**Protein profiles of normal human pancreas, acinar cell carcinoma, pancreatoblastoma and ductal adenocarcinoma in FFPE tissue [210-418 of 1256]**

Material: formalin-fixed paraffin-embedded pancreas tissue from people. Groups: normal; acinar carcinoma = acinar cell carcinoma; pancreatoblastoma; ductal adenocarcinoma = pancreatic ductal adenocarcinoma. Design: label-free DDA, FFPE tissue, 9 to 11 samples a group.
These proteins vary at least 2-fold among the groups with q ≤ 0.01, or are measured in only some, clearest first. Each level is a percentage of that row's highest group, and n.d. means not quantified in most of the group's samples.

gene	normal	acinar carcinoma	pancreatoblastoma	ductal adenocarcinoma
OSTF1	17	53	52	100
LCN2	n.d.	2	n.d.	100
S100A6	11	10	25	100
PGM3	100	39	27	24
GMPPA	100	39	21	28
HDDC3	100	24	16	n.d.
SRP72	100	43	26	25
RPS24	100	49	55	29
TAGLN	10	24	23	100
CAVIN1	37	30	19	100
RPS8	100	63	64	32
SCFD1	100	42	27	35
LGALS4	27	11	n.d.	100
CHD4	18	53	100	43
SRP68	100	51	28	28
RPS2	100	56	55	33
ACTN1	24	27	25	100
RPL10A	100	45	50	30
SRSF9	24	45	100	23
U2AF1/U2AF1L4	31	70	100	44
IGFBP7	19	48	79	100
DSP	18	100	93	25
RPL26	100	44	44	31
BCAT2	100	43	35	17
CPT1A	97	42	14	100
RBM12	28	61	100	40
SEC63	100	49	19	22
RPL9	100	43	47	30
RPL23A	100	35	44	30
PYGB	25	26	19	100
TMT1A	100	29	19	17
RPL32	100	55	46	28
CAP1	29	27	33	100
DAD1	100	54	34	23
PYGL	14	26	32	100
RPLP2	100	55	50	35
RPL21	100	49	49	31
CALR	100	38	31	37
RPS29	100	69	55	25
PSMB5	72	82	100	25
GAMT	100	38	11	n.d.
KRT19	20	20	30	100
RBP1	45	85	100	7
DPYSL3	15	37	38	100
RPS3	100	61	56	32
PRCP	11	37	100	11
PEBP1	100	46	52	25
SLC39A7	100	18	n.d.	37
ILF2	39	71	100	55
SRSF7	34	69	100	39
VIL1	17	73	100	2
RPS3A	100	55	49	32
HAGH	100	43	30	28
MYL9	10	36	24	100
DNAJB11	100	48	31	32
RAN	32	67	100	49
RPS21	100	79	69	31
RPL19	100	46	63	33
ECI2	100	72	29	19
PABPN1	33	75	100	42
UFL1	100	38	34	26
SNRPE	30	86	100	39
SAE1	27	65	100	65
SLC1A5	4	8	100	6
PYCR1	100	31	14	23
ISG15	12	15	11	100
FLNB	30	38	25	100
RPL14	100	57	64	34
MYH11	13	13	12	100
HSPH1	20	58	56	100
ALYREF	32	68	100	44
DMD	100	26	n.d.	n.d.
PPP1R12A	27	64	68	100
RPL24	100	74	58	34
PELP1	n.d.	55	100	18
VILL	n.d.	8	n.d.	100
CPQ	39	100	78	14
SNRNP70	37	73	100	55
MYL6	31	46	39	100
ALDH1A1	92	100	21	15
SEC22B	100	60	34	40
ODR4	100	41	33	22
TECR	100	29	34	28
RPS27	100	50	59	29
CTSZ	12	69	100	40
HK1	22	42	42	100
RPL18A	100	69	68	35
RPS27L	100	50	49	30
RPS9	100	56	56	32
ACTL6A	23	59	100	49
FTL	9	36	51	100
GMPPB	100	58	29	35
RPS7	100	40	59	32
SNRPB	36	53	100	46
HEXA	20	57	100	76
CLIC1	24	66	80	100
EEF1G	100	52	37	38
MYL12A/MYL12B	28	38	38	100
TM9SF2	100	44	23	46
ARFGAP3	100	32	n.d.	26
RPL39P5/RPL39	100	33	51	24
RCC2	23	43	100	58
RPS25	100	47	55	33
PDLIM4	n.d.	16	n.d.	100
NASP	17	36	100	40
RPL27	100	65	74	35
F2	15	57	71	100
SLC33A1	100	43	25	n.d.
RPL31	100	62	71	32
VCL	34	30	30	100
NNMT	n.d.	18	12	100
TNS1	33	37	21	100
MUC5B	n.d.	4	n.d.	100
RPL30	100	63	64	33
PNLIPRP1	100	8	n.d.	n.d.
SNRPD2	36	78	100	55
SMARCA4	28	35	100	18
REEP5	100	45	n.d.	28
LTBP2	6	62	64	100
RPL23	100	61	64	29
SURF4	100	46	27	46
RPA1	22	56	100	32
TPM1	17	25	21	100
ERO1A	29	28	22	100
PRSS2	100	29	21	n.d.
FERMT2	21	28	28	100
SRP54	100	37	26	28
EEF1B2	100	49	34	39
APOL2	15	43	28	100
ASS1	48	61	8	100
NAMPT	25	32	27	100
HNRNPH3	34	93	100	50
PCCA	100	56	34	19
APOE	14	82	44	100
C9	19	38	36	100
LDHA	22	30	34	100
LGALS1	18	33	24	100
RPL5	100	55	42	36
RPS4X	100	53	58	31
RPS20	100	43	41	35
SAR1B	100	61	31	39
RPL11	100	60	54	33
TAGLN2	23	48	49	100
SNRPD1	34	66	100	56
IFITM3	74	n.d.	25	100
EIF2B4	100	67	61	27
UAP1	100	49	23	28
SORBS2	100	27	19	32
UTRN	100	30	22	9
MLEC	100	59	44	28
RPS15	100	35	41	29
RPS12	100	64	46	33
SRSF2	40	73	100	54
CBX5	24	44	100	19
ELOB	34	72	100	84
MANF	100	37	28	30
SRSF1	37	76	100	52
DPM1	100	41	43	30
RPS17	100	64	69	36
RPL15	100	51	48	32
SARS1	100	44	43	38
ITGA5	n.d.	15	n.d.	100
FUBP3	22	100	79	45
NAGLU	n.d.	49	100	18
RPS5	100	64	55	35
RPS11	100	55	48	32
TWF2	26	55	59	100
GFPT1	100	46	20	33
POLR2A	n.d.	53	100	23
UBE2I	34	63	100	91
PYCARD	26	29	34	100
CIRBP	64	90	100	29
PPIB	100	51	38	30
RPSA	100	67	60	38
RPS23	100	59	66	26
RPL22	100	66	68	35
ACY1	9	100	64	74
AARS1	100	38	43	36
ARPC5	22	76	63	100
RPS10	100	46	52	34
HSP90B1	100	56	54	32
RPL27A	100	61	57	32
LRP1	13	37	50	100
NCBP1	20	98	100	42
SEC31A	100	55	40	51
RPS15A	100	60	61	32
GUSB	20	98	100	49
DBT	100	35	25	26
ADH1B	100	23	10	14
RPS16	100	68	66	35
RPL12	100	61	51	36
RAC2	32	62	54	100
HLA-A	15	47	28	100
ACTN4	44	39	42	100
AKAP8	31	56	100	64
S100A8	19	20	17	100
MCM3	n.d.	26	100	19
HCLS1	19	36	23	100
DDRGK1	100	53	58	30
PREB	100	46	29	29
HNRNPM	45	69	100	53
SYVN1	100	20	n.d.	n.d.
KHSRP	40	88	100	53
DPM3	100	25	29	n.d.
CCDC47	100	58	30	37
NAP1L1	25	52	100	38
UBA2	29	70	100	63
MTARC2	100	64	41	27
SMARCA5	16	61	100	64